== Proteome of Synechocystis sp. PCC 6803 with CRISPRi depletion of native Rubisco, with and without Gallionella Form II Rubisco (1 to 191 of 767) ==

Synechocystis sp. PCC 6803 cultures were grown in photobioreactors on a high-CO2, oxygen-free gas feed (5% CO2, 95% N2) after anhydrotetracycline induction of CRISPR interference. Three strains were compared. The control carries dCas9 alone. The second also carries guide RNAs that repress the rbcLXS operon, which encodes the native carboxysome-bound Form I Rubisco. The third is that knockdown strain complemented with CbbM, a Form II Rubisco from Gallionella that is fast but poorly discriminates against O2 and stays in the cytoplasm outside carboxysomes.

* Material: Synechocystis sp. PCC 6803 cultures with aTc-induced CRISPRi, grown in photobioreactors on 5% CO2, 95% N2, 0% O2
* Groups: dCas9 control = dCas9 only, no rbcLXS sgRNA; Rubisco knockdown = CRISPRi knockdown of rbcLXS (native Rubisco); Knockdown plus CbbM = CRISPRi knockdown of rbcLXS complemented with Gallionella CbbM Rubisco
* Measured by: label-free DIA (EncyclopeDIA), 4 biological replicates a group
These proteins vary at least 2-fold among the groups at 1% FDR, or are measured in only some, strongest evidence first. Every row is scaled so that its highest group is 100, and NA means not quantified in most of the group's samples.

WTGAL: dCas9 control = <1, Rubisco knockdown = <1, Knockdown plus CbbM = 100; slr1102 (Slr1102 protein) [P72746]: dCas9 control = 2, Rubisco knockdown = 1, Knockdown plus CbbM = 100; slr0658 (Slr0658 protein) [P74570]: dCas9 control = <1, Rubisco knockdown = <1, Knockdown plus CbbM = 100; fmt (Methionyl-tRNA formyltransferase) [Q55163]: dCas9 control = 2, Rubisco knockdown = 1, Knockdown plus CbbM = 100; cbbL (Ribulose bisphosphate carboxylase large chain) [P54205]: dCas9 control = 100, Rubisco knockdown = 3, Knockdown plus CbbM = 3; ccmL (Carboxysome shell vertex protein CcmL) [P72759]: dCas9 control = 3, Rubisco knockdown = 100, Knockdown plus CbbM = 21; cpcL (Photosystem I-associated linker protein CpcL) [P74625]: dCas9 control = 100, Rubisco knockdown = 3, Knockdown plus CbbM = 6; cbbS (Ribulose bisphosphate carboxylase small subunit) [P54206]: dCas9 control = 100, Rubisco knockdown = 8, Knockdown plus CbbM = 3; hsp17 (16.6 kDa small heat shock protein, molecular chaperon) [P72977]: dCas9 control = 1, Rubisco knockdown = 100, Knockdown plus CbbM = 3; slr1512 (Slr1512 protein) [P73953]: dCas9 control = 3, Rubisco knockdown = 86, Knockdown plus CbbM = 100; moeA (Molybdopterin molybdenumtransferase) [Q55368]: dCas9 control = 100, Rubisco knockdown = 4, Knockdown plus CbbM = 74; speA2 (Biosynthetic arginine decarboxylase 2) [P72587]: dCas9 control = 100, Rubisco knockdown = 5, Knockdown plus CbbM = 70; hemF (Oxygen-dependent coproporphyrinogen-III oxidase) [P72848]: dCas9 control = 100, Rubisco knockdown = 4, Knockdown plus CbbM = 55; slr1167 (Uncharacterized oxidoreductase slr1167) [P74246]: dCas9 control = 3, Rubisco knockdown = 100, Knockdown plus CbbM = 4; phaP (Phasin PhaP) [P73545]: dCas9 control = 4, Rubisco knockdown = 100, Knockdown plus CbbM = 17; sll1735 (Uncharacterized protein sll1735) [P73392]: dCas9 control = 4, Rubisco knockdown = 100, Knockdown plus CbbM = 16; slr1218 (Slr1218 protein) [P73461]: dCas9 control = 5, Rubisco knockdown = 100, Knockdown plus CbbM = 8; ssr1528 (Ssr1528 protein) [P74769]: dCas9 control = 7, Rubisco knockdown = 100, Knockdown plus CbbM = 22; sll1892 (Sll1892 protein) [P74107]: dCas9 control = 6, Rubisco knockdown = 100, Knockdown plus CbbM = 14; slr0967 (Slr0967 protein) [P72857]: dCas9 control = 5, Rubisco knockdown = 100, Knockdown plus CbbM = 10; ssl1533 (Ssl1533 protein) [P74778]: dCas9 control = 4, Rubisco knockdown = 100, Knockdown plus CbbM = 48.
petB (Cytochrome b6) [Q57038]: dCas9 control = 100, Rubisco knockdown = 5, Knockdown plus CbbM = 48; ssl0352 (Ssl0352 protein) [P74795]: dCas9 control = 6, Rubisco knockdown = 100, Knockdown plus CbbM = 28; lysA (Diaminopimelate decarboxylase) [Q55484]: dCas9 control = 100, Rubisco knockdown = 10, Knockdown plus CbbM = 55; pbsA1 (Heme oxygenase 1) [P72849]: dCas9 control = 100, Rubisco knockdown = 9, Knockdown plus CbbM = 67; ccmO (Carboxysome assembly protein CcmO) [Q55121]: dCas9 control = 10, Rubisco knockdown = 100, Knockdown plus CbbM = 27; slr1513 (Membrane-associated protein slr1513) [P73954]: dCas9 control = 7, Rubisco knockdown = 42, Knockdown plus CbbM = 100; sll1863 (Sll1863 protein) [P74485]: dCas9 control = 7, Rubisco knockdown = 100, Knockdown plus CbbM = 16; bioD (ATP-dependent dethiobiotin synthetase BioD) [Q55849]: dCas9 control = 87, Rubisco knockdown = 6, Knockdown plus CbbM = 100; ndhO (NAD(P)H-quinone oxidoreductase subunit O) [P74771]: dCas9 control = 8, Rubisco knockdown = 100, Knockdown plus CbbM = 23; ccmK2 (Carboxysome shell protein CcmK2) [P72761]: dCas9 control = 6, Rubisco knockdown = 100, Knockdown plus CbbM = 31; ssr0693 (Ssr0693 protein) [P74793]: dCas9 control = 8, Rubisco knockdown = 100, Knockdown plus CbbM = 11; sphX (Protein SphX) [Q55200]: dCas9 control = 14, Rubisco knockdown = 100, Knockdown plus CbbM = 10; nirA (Ferredoxin--nitrite reductase) [Q55366]: dCas9 control = 100, Rubisco knockdown = 10, Knockdown plus CbbM = 85; sll1862 (Sll1862 protein) [P74486]: dCas9 control = 10, Rubisco knockdown = 100, Knockdown plus CbbM = 9; sll1734 (Sll1734 protein) [P73393]: dCas9 control = 11, Rubisco knockdown = 89, Knockdown plus CbbM = 100; slr0729 (Thylakoid-associated protein slr0729) [P72673]: dCas9 control = 9, Rubisco knockdown = 100, Knockdown plus CbbM = 19; ssr1114 (Ssr1114 protein) [P74580]: dCas9 control = 10, Rubisco knockdown = 100, Knockdown plus CbbM = 16; sll0925 (Uncharacterized protein sll0925) [P72873]: dCas9 control = 14, Rubisco knockdown = 100, Knockdown plus CbbM = 9; slr0250 (Slr0250 protein) [P72709]: dCas9 control = 11, Rubisco knockdown = 100, Knockdown plus CbbM = 11; cpcC2 (Phycobilisome 32.1 kDa linker polypeptide, phycocyanin-associated, rod 2) [P73204]: dCas9 control = 100, Rubisco knockdown = 11, Knockdown plus CbbM = 13; slr0038 (Slr0038 protein) [Q55457]: dCas9 control = 11, Rubisco knockdown = 100, Knockdown plus CbbM = 13.
slr1037 (CheY subfamily) [P73150]: dCas9 control = 8, Rubisco knockdown = 100, Knockdown plus CbbM = 19; sll1239 (Sll1239 protein) [P74001]: dCas9 control = 12, Rubisco knockdown = 100, Knockdown plus CbbM = 16; sll1769 (Thylakoid protein sll1769) [P73628]: dCas9 control = 10, Rubisco knockdown = 100, Knockdown plus CbbM = 19; ssr6048 (Ssr6048 protein) [Q6YRV6]: dCas9 control = 9, Rubisco knockdown = 100, Knockdown plus CbbM = 13; sll0625 (Sll0625 protein) [P74574]: dCas9 control = 100, Rubisco knockdown = 12, Knockdown plus CbbM = 90; psbC (Photosystem II CP43 reaction center protein) [P09193]: dCas9 control = 100, Rubisco knockdown = 13, Knockdown plus CbbM = 49; slr1362 (Slr1362 protein) [P73535]: dCas9 control = 11, Rubisco knockdown = 100, Knockdown plus CbbM = 11; sll0008 (Sll0008 protein) [Q55677]: dCas9 control = 16, Rubisco knockdown = 100, Knockdown plus CbbM = 12; cbiL (S-adenosyl-methionine: precorrin-2 methyltransferase) [P73644]: dCas9 control = 100, Rubisco knockdown = 10, Knockdown plus CbbM = 100; ssl0294 (UPF0426 protein ssl0294) [P74786]: dCas9 control = 25, Rubisco knockdown = 100, Knockdown plus CbbM = 10; cpcG (Phycobilisome rod-core linker polypeptide CpcG) [P73093]: dCas9 control = 100, Rubisco knockdown = 13, Knockdown plus CbbM = 43; cbiF (Precorrin methylase) [P72694]: dCas9 control = 100, Rubisco knockdown = 9, Knockdown plus CbbM = 78; sll0938 (Aspartate transaminase) [P72859]: dCas9 control = 86, Rubisco knockdown = 14, Knockdown plus CbbM = 100; ssl3044 (Hydrogenase component) [P74283]: dCas9 control = 14, Rubisco knockdown = 100, Knockdown plus CbbM = 20; psaL (Photosystem I reaction center subunit XI) [P37277]: dCas9 control = 100, Rubisco knockdown = 14, Knockdown plus CbbM = 51; hemL (Glutamate-1-semialdehyde 2,1-aminomutase) [Q55665]: dCas9 control = 80, Rubisco knockdown = 13, Knockdown plus CbbM = 100; sll0301 (Sll0301 protein) [Q55531]: dCas9 control = 13, Rubisco knockdown = 100, Knockdown plus CbbM = 15; ssl8003 (Uncharacterized protein) [Q6ZE89]: dCas9 control = 10, Rubisco knockdown = 100, Knockdown plus CbbM = 11; narB (Nitrate reductase) [P73448]: dCas9 control = 100, Rubisco knockdown = 7, Knockdown plus CbbM = 55; sll0630 (Sll0630 protein) [P74563]: dCas9 control = 13, Rubisco knockdown = 100, Knockdown plus CbbM = 17; slr1624 (Slr1624 protein) [P74339]: dCas9 control = 13, Rubisco knockdown = 100, Knockdown plus CbbM = 20.
glgP (Alpha-1,4 glucan phosphorylase) [P73546]: dCas9 control = 100, Rubisco knockdown = 19, Knockdown plus CbbM = 84; ssl5095 (Antitoxin) [Q6ZEN5]: dCas9 control = 15, Rubisco knockdown = 100, Knockdown plus CbbM = 25; chlP (Geranylgeranyl diphosphate reductase) [Q55087]: dCas9 control = 100, Rubisco knockdown = 16, Knockdown plus CbbM = 81; degT (Pleiotropic regulatory protein) [P74668]: dCas9 control = 82, Rubisco knockdown = 16, Knockdown plus CbbM = 100; sll0982 (Uncharacterized thylakoid-associated protein sll0982) [P73152]: dCas9 control = 9, Rubisco knockdown = 100, Knockdown plus CbbM = 20; mom72 (Mitochondrial outer membrane 72K protein) [P72802]: dCas9 control = 16, Rubisco knockdown = 100, Knockdown plus CbbM = 25; slr0626 (Slr0626 protein) [Q55870]: dCas9 control = 62, Rubisco knockdown = 16, Knockdown plus CbbM = 100; ndhM (NAD(P)H-quinone oxidoreductase subunit M) [P74338]: dCas9 control = 15, Rubisco knockdown = 100, Knockdown plus CbbM = 22; slr0006 (L-threonylcarbamoyladenylate synthase) [Q55667]: dCas9 control = 13, Rubisco knockdown = 100, Knockdown plus CbbM = 40; sll1292 (CheY subfamily) [P73175]: dCas9 control = 18, Rubisco knockdown = 100, Knockdown plus CbbM = 21; slr0581 (Slr0581 protein) [Q55408]: dCas9 control = 13, Rubisco knockdown = 100, Knockdown plus CbbM = 24; ilvA (L-threonine dehydratase) [P73375]: dCas9 control = 100, Rubisco knockdown = 19, Knockdown plus CbbM = 98; slr0075 (Probable ATP-dependent transporter slr0075) [Q55791]: dCas9 control = 100, Rubisco knockdown = 30, Knockdown plus CbbM = 14; slr1768 (Slr1768 protein) [P73049]: dCas9 control = 16, Rubisco knockdown = 100, Knockdown plus CbbM = 18; ssl7038 (Ssl7038 protein) [Q6ZEG0]: dCas9 control = 10, Rubisco knockdown = 100, Knockdown plus CbbM = 14; P74174: dCas9 control = 12, Rubisco knockdown = 100, Knockdown plus CbbM = 30; sll1940 (Sll1940 protein) [P73080]: dCas9 control = 17, Rubisco knockdown = 100, Knockdown plus CbbM = 18; arsC (Glutaredoxin arsenate reductase) [P74313]: dCas9 control = 15, Rubisco knockdown = 100, Knockdown plus CbbM = 18; sll1071 (Sll1071 protein) [P73281]: dCas9 control = 100, Rubisco knockdown = 15, Knockdown plus CbbM = 70; gap2 (Glyceraldehyde-3-phosphate dehydrogenase 2) [P80505]: dCas9 control = 100, Rubisco knockdown = 17, Knockdown plus CbbM = 48; slr1704 (Slr1704 protein) [P73207]: dCas9 control = 21, Rubisco knockdown = 100, Knockdown plus CbbM = 9.
sepF (Cell division protein SepF) [P73376]: dCas9 control = 19, Rubisco knockdown = 100, Knockdown plus CbbM = 23; ssr1765 (UPF0150 protein ssr1765) [P72913]: dCas9 control = 17, Rubisco knockdown = 100, Knockdown plus CbbM = 31; slr0731 (Slr0731 protein) [P72675]: dCas9 control = 17, Rubisco knockdown = 100, Knockdown plus CbbM = 17; slr6044 (Slr6044 protein) [Q6YRW0]: dCas9 control = 15, Rubisco knockdown = 100, Knockdown plus CbbM = 14; sll7086 (Uncharacterized protein) [Q6ZEB2]: dCas9 control = 25, Rubisco knockdown = 100, Knockdown plus CbbM = 18; sll0446 (Sll0446 protein) [P74682]: dCas9 control = 33, Rubisco knockdown = 12, Knockdown plus CbbM = 100; malQ (4-alpha-glucanotransferase) [P72785]: dCas9 control = 100, Rubisco knockdown = 16, Knockdown plus CbbM = 86; trpS (Tryptophan--tRNA ligase) [P73655]: dCas9 control = 100, Rubisco knockdown = 19, Knockdown plus CbbM = 98; slr1767 (Slr1767 protein) [P73045]: dCas9 control = 13, Rubisco knockdown = 100, Knockdown plus CbbM = 18; slr2000 (Slr2000 protein) [P73831]: dCas9 control = 14, Rubisco knockdown = 100, Knockdown plus CbbM = 20; psaB (Photosystem I P700 chlorophyll a apoprotein A2) [P29255]: dCas9 control = 100, Rubisco knockdown = 16, Knockdown plus CbbM = 50; slr1507 (Slr1507 protein) [P73947]: dCas9 control = 100, Rubisco knockdown = 14, Knockdown plus CbbM = 65; ycf23 (Ycf23 protein) [P73066]: dCas9 control = 17, Rubisco knockdown = 100, Knockdown plus CbbM = 20; ggt (Glutathione hydrolase proenzyme) [P74181]: dCas9 control = 100, Rubisco knockdown = 8, Knockdown plus CbbM = 68; slr1220 (Slr1220 protein) [P73463]: dCas9 control = 16, Rubisco knockdown = 100, Knockdown plus CbbM = 20; ftsZ (Cell division protein FtsZ) [P73456]: dCas9 control = 17, Rubisco knockdown = 100, Knockdown plus CbbM = 21; slr2144 (Slr2144 protein) [P73681]: dCas9 control = 21, Rubisco knockdown = 100, Knockdown plus CbbM = 30; cpcT (Chromophore lyase CpcT/CpeT) [P74371]: dCas9 control = 100, Rubisco knockdown = 16, Knockdown plus CbbM = 31; slr0580 (Slr0580 protein) [Q55407]: dCas9 control = 100, Rubisco knockdown = 12, Knockdown plus CbbM = 70; glgX (Glycogen operon protein GlgX) [P73608]: dCas9 control = 100, Rubisco knockdown = 19, Knockdown plus CbbM = 79; speA1 (Biosynthetic arginine decarboxylase 1) [P74576]: dCas9 control = 100, Rubisco knockdown = 20, Knockdown plus CbbM = 83.
slr0431 (Slr0431 protein) [Q55113]: dCas9 control = 15, Rubisco knockdown = 100, Knockdown plus CbbM = 21; sll0858 (Sll0858 protein) [P73742]: dCas9 control = 14, Rubisco knockdown = 100, Knockdown plus CbbM = 49; slr0443 (Slr0443 protein) [P74379]: dCas9 control = 15, Rubisco knockdown = 100, Knockdown plus CbbM = 32; ndhF (NAD(P)H-quinone oxidoreductase chain 5) [Q55429]: dCas9 control = 100, Rubisco knockdown = 5, Knockdown plus CbbM = 47; thiC (Phosphomethylpyrimidine synthase) [Q55894]: dCas9 control = 100, Rubisco knockdown = 20, Knockdown plus CbbM = 68; ureB (Urease subunit beta) [P74386]: dCas9 control = 13, Rubisco knockdown = 100, Knockdown plus CbbM = 23; apcB (Allophycocyanin beta chain) [Q01952]: dCas9 control = 100, Rubisco knockdown = 18, Knockdown plus CbbM = 72; slr0912 (Slr0912 protein) [Q55376]: dCas9 control = 100, Rubisco knockdown = 10, Knockdown plus CbbM = 73; cpcC1 (Phycobilisome 32.1 kDa linker polypeptide, phycocyanin-associated, rod 1) [P73203]: dCas9 control = 100, Rubisco knockdown = 18, Knockdown plus CbbM = 39; slr0709 (RutC family protein slr0709) [P52761]: dCas9 control = 13, Rubisco knockdown = 100, Knockdown plus CbbM = 51; psbA2 (Photosystem II protein D1 2) [P16033]: dCas9 control = 100, Rubisco knockdown = 20, Knockdown plus CbbM = 51; por (Light-dependent protochlorophyllide reductase) [Q59987]: dCas9 control = 100, Rubisco knockdown = 20, Knockdown plus CbbM = 51; slr6101 (Slr6101 protein) [Q6YRQ3]: dCas9 control = 18, Rubisco knockdown = 100, Knockdown plus CbbM = 34; acnB (Aconitate hydratase B) [P74582]: dCas9 control = 38, Rubisco knockdown = 16, Knockdown plus CbbM = 100; slr0992 (Putative tRNA (cytidine(34)-2'-O)-methyltransferase) [P74516]: dCas9 control = 100, Rubisco knockdown = 9, Knockdown plus CbbM = 47; ndhD1 (NAD(P)H-quinone oxidoreductase chain 4-1) [P32421]: dCas9 control = 100, Rubisco knockdown = 13, Knockdown plus CbbM = 84; slr1272 (Slr1272 protein) [P74184]: dCas9 control = 18, Rubisco knockdown = 100, Knockdown plus CbbM = 27; ccmK1 (Carboxysome shell protein CcmK1) [P72760]: dCas9 control = 21, Rubisco knockdown = 97, Knockdown plus CbbM = 100; ssl7004 (Ssl7004 protein) [Q6ZEJ4]: dCas9 control = 15, Rubisco knockdown = 100, Knockdown plus CbbM = 33; slr0537 (Uncharacterized sugar kinase slr0537) [Q55480]: dCas9 control = 100, Rubisco knockdown = 22, Knockdown plus CbbM = 83; slr0420 (Slr0420 protein) [Q55747]: dCas9 control = 17, Rubisco knockdown = 100, Knockdown plus CbbM = 23.
ssl6035 (Ssl6035 protein) [Q6YRW9]: dCas9 control = 13, Rubisco knockdown = 100, Knockdown plus CbbM = 14; glyQ (Glycine--tRNA ligase alpha subunit) [Q55716]: dCas9 control = 100, Rubisco knockdown = 17, Knockdown plus CbbM = 67; ssl1792 (Ssl1792 protein) [P72860]: dCas9 control = 17, Rubisco knockdown = 100, Knockdown plus CbbM = 32; hemB (Delta-aminolevulinic acid dehydratase) [P77969]: dCas9 control = 100, Rubisco knockdown = 19, Knockdown plus CbbM = 76; thyX (Flavin-dependent thymidylate synthase) [P73053]: dCas9 control = 100, Rubisco knockdown = 21, Knockdown plus CbbM = 73; sll0321 (Sll0321 protein) [Q55639]: dCas9 control = 96, Rubisco knockdown = 17, Knockdown plus CbbM = 100; gloB (Hydroxyacylglutathione hydrolase) [P72933]: dCas9 control = 100, Rubisco knockdown = 19, Knockdown plus CbbM = 76; psaA (Photosystem I P700 chlorophyll a apoprotein A1) [P29254]: dCas9 control = 100, Rubisco knockdown = 20, Knockdown plus CbbM = 44; panB (3-methyl-2-oxobutanoate hydroxymethyltransferase) [P52997]: dCas9 control = 95, Rubisco knockdown = 17, Knockdown plus CbbM = 100; slr0535 (Serine proteinase) [Q55477]: dCas9 control = 17, Rubisco knockdown = 100, Knockdown plus CbbM = 22; slr0147 (Slr0147 protein) [P74446]: dCas9 control = 100, Rubisco knockdown = 20, Knockdown plus CbbM = 90; dapF (Diaminopimelate epimerase) [P74667]: dCas9 control = 93, Rubisco knockdown = 21, Knockdown plus CbbM = 100; chlH (magnesium chelatase) [P73020]: dCas9 control = 100, Rubisco knockdown = 13, Knockdown plus CbbM = 69; gspD (General secretion pathway protein D) [P74189]: dCas9 control = 25, Rubisco knockdown = 100, Knockdown plus CbbM = 24; slr1287 (Slr1287 protein) [P74202]: dCas9 control = 100, Rubisco knockdown = 11, Knockdown plus CbbM = 82; slr1909 (NarL subfamily) [P73104]: dCas9 control = 19, Rubisco knockdown = 100, Knockdown plus CbbM = 26; ssr1951 (Ssr1951 protein) [P74255]: dCas9 control = 20, Rubisco knockdown = 100, Knockdown plus CbbM = 26; slr0065 (Slr0065 protein) [Q55157]: dCas9 control = 12, Rubisco knockdown = 100, Knockdown plus CbbM = 35; sll0638 (Sll0638 protein) [P72963]: dCas9 control = 97, Rubisco knockdown = 11, Knockdown plus CbbM = 100; fabZ (3-hydroxyacyl-[acyl-carrier-protein] dehydratase FabZ) [P73848]: dCas9 control = 100, Rubisco knockdown = 19, Knockdown plus CbbM = 79; sll1338 (Sll1338 protein) [P74534]: dCas9 control = 24, Rubisco knockdown = 100, Knockdown plus CbbM = 19.
sll1837 (Sll1837 protein) [P73107]: dCas9 control = 18, Rubisco knockdown = 100, Knockdown plus CbbM = 17; murF (UDP-N-acetylmuramoyl-tripeptide--D-alanyl-D-alanine ligase) [P45450]: dCas9 control = 21, Rubisco knockdown = 100, Knockdown plus CbbM = 43; fabI (Enoyl-[acyl-carrier-protein] reductase [NADH] FabI) [P73016]: dCas9 control = 100, Rubisco knockdown = 22, Knockdown plus CbbM = 99; sll0830 (Elongation factor G-like protein) [Q55421]: dCas9 control = 100, Rubisco knockdown = 24, Knockdown plus CbbM = 70; cysK (Cysteine synthase) [P73410]: dCas9 control = 93, Rubisco knockdown = 23, Knockdown plus CbbM = 100; sll0995 (Sll0995 protein) [P73130]: dCas9 control = 17, Rubisco knockdown = 100, Knockdown plus CbbM = 22; tar (Methyl-accepting chemotaxis protein II) [Q55444]: dCas9 control = 19, Rubisco knockdown = 100, Knockdown plus CbbM = 31; ssr2781 (Ssr2781 protein) [P74669]: dCas9 control = 19, Rubisco knockdown = 100, Knockdown plus CbbM = 35; hpf (Ribosome hibernation promotion factor) [P74518]: dCas9 control = 98, Rubisco knockdown = 23, Knockdown plus CbbM = 100; pyrR (Bifunctional protein PyrR) [Q55758]: dCas9 control = 23, Rubisco knockdown = 100, Knockdown plus CbbM = 27; chlD (Magnesium-chelatase subunit ChlD) [P72772]: dCas9 control = 83, Rubisco knockdown = 19, Knockdown plus CbbM = 100; psaF (Photosystem I reaction center subunit III) [P29256]: dCas9 control = 100, Rubisco knockdown = 20, Knockdown plus CbbM = 36; thrC (Threonine synthase) [P73711]: dCas9 control = 24, Rubisco knockdown = 100, Knockdown plus CbbM = 33; purD (Phosphoribosylamine--glycine ligase) [P74232]: dCas9 control = 100, Rubisco knockdown = 22, Knockdown plus CbbM = 82; cphB (Cyanophycinase) [P73832]: dCas9 control = 83, Rubisco knockdown = 21, Knockdown plus CbbM = 100; slr5088 (Slr5088 protein) [Q6ZEP2]: dCas9 control = 33, Rubisco knockdown = 100, Knockdown plus CbbM = 17; sll5128 (Uncharacterized protein) [Q6ZEK2]: dCas9 control = 13, Rubisco knockdown = 100, Knockdown plus CbbM = 23; slr1206 (Slr1206 protein) [P73356]: dCas9 control = 18, Rubisco knockdown = 100, Knockdown plus CbbM = 7; rbcX (RuBisCO chaperone RbcX) [Q55670]: dCas9 control = 100, Rubisco knockdown = NA, Knockdown plus CbbM = 12; sll0790 (histidine kinase) [Q55941]: dCas9 control = 11, Rubisco knockdown = 100, Knockdown plus CbbM = 18; rpsC (Small ribosomal subunit protein uS3) [P73314]: dCas9 control = 100, Rubisco knockdown = 21, Knockdown plus CbbM = 83.
slr1590 (Slr1590 protein) [P72968]: dCas9 control = 10, Rubisco knockdown = 100, Knockdown plus CbbM = 6; slr1826 (Slr1826 protein) [P73383]: dCas9 control = 20, Rubisco knockdown = 100, Knockdown plus CbbM = 30; sll1424 (Sll1424 protein) [P73944]: dCas9 control = 100, Rubisco knockdown = 9, Knockdown plus CbbM = 15; lpxC (UDP-3-O-acyl-N-acetylglucosamine deacetylase) [P72988]: dCas9 control = 7, Rubisco knockdown = 100, Knockdown plus CbbM = 26; sll0381 (Sll0381 protein) [Q55744]: dCas9 control = 18, Rubisco knockdown = 100, Knockdown plus CbbM = 30; pdxJ (Pyridoxine 5'-phosphate synthase) [P72776]: dCas9 control = 100, Rubisco knockdown = 20, Knockdown plus CbbM = 90; hisI (Histidine biosynthesis bifunctional protein HisIE) [P74755]: dCas9 control = 100, Rubisco knockdown = 13, Knockdown plus CbbM = 63; slr0376 (Slr0376 protein) [Q55590]: dCas9 control = 23, Rubisco knockdown = 100, Knockdown plus CbbM = 30; slr1232 (Slr1232 protein) [P73477]: dCas9 control = 11, Rubisco knockdown = 100, Knockdown plus CbbM = 30; slr1535 (Slr1535 protein) [P73420]: dCas9 control = 100, Rubisco knockdown = 19, Knockdown plus CbbM = 30; slr0058 (Slr0058 protein) [Q55149]: dCas9 control = 24, Rubisco knockdown = 100, Knockdown plus CbbM = 25; psb34 (Photosystem II assembly protein Psb34) [P74067]: dCas9 control = 100, Rubisco knockdown = 15, Knockdown plus CbbM = 38; thiL (Thiamine-monophosphate kinase) [P72787]: dCas9 control = 100, Rubisco knockdown = 13, Knockdown plus CbbM = 92; slr1926 (Slr1926 protein) [P74478]: dCas9 control = 21, Rubisco knockdown = 100, Knockdown plus CbbM = 25; lysS (Lysine--tRNA ligase) [P73443]: dCas9 control = 100, Rubisco knockdown = 26, Knockdown plus CbbM = 96; sll0577 (Sll0577 protein) [P74725]: dCas9 control = 12, Rubisco knockdown = 51, Knockdown plus CbbM = 100; rplW (Large ribosomal subunit protein uL23) [P73318]: dCas9 control = 100, Rubisco knockdown = 23, Knockdown plus CbbM = 76; sll0272 (Sll0272 protein) [P74394]: dCas9 control = 22, Rubisco knockdown = 100, Knockdown plus CbbM = 61; sll1652 (Sll1652 protein) [P72819]: dCas9 control = 16, Rubisco knockdown = 100, Knockdown plus CbbM = 36; sll6093 (ParA family chromosome partitioning protein) [Q6YRR1]: dCas9 control = 94, Rubisco knockdown = 20, Knockdown plus CbbM = 100; smpB (SsrA-binding protein) [P74355]: dCas9 control = 56, Rubisco knockdown = 14, Knockdown plus CbbM = 100.
nrtC (Nitrate import ATP-binding protein NrtC) [P73450]: dCas9 control = 100, Rubisco knockdown = 16, Knockdown plus CbbM = 62; slr0378 (7-beta-(4-carbaxybutanamido)cephalosporanic acid acylase) [Q55592]: dCas9 control = 60, Rubisco knockdown = 8, Knockdown plus CbbM = 100.

CbbM (listed as WTGAL) is detected only in the complemented strain, while the native large and small Rubisco subunits fall to a few percent of control levels in both repressed strains. The uncomplemented knockdown is marked by higher carboxysome shell proteins (CcmL, CcmK2, CcmO), the small heat shock protein Hsp17 and the phasin PhaP, and by much lower cytochrome b6 and the photosystem I-associated linker CpcL. This strain grows poorly, so many of its differences likely reflect general stress, and the control and knockdown strains each came from a single transformant colony.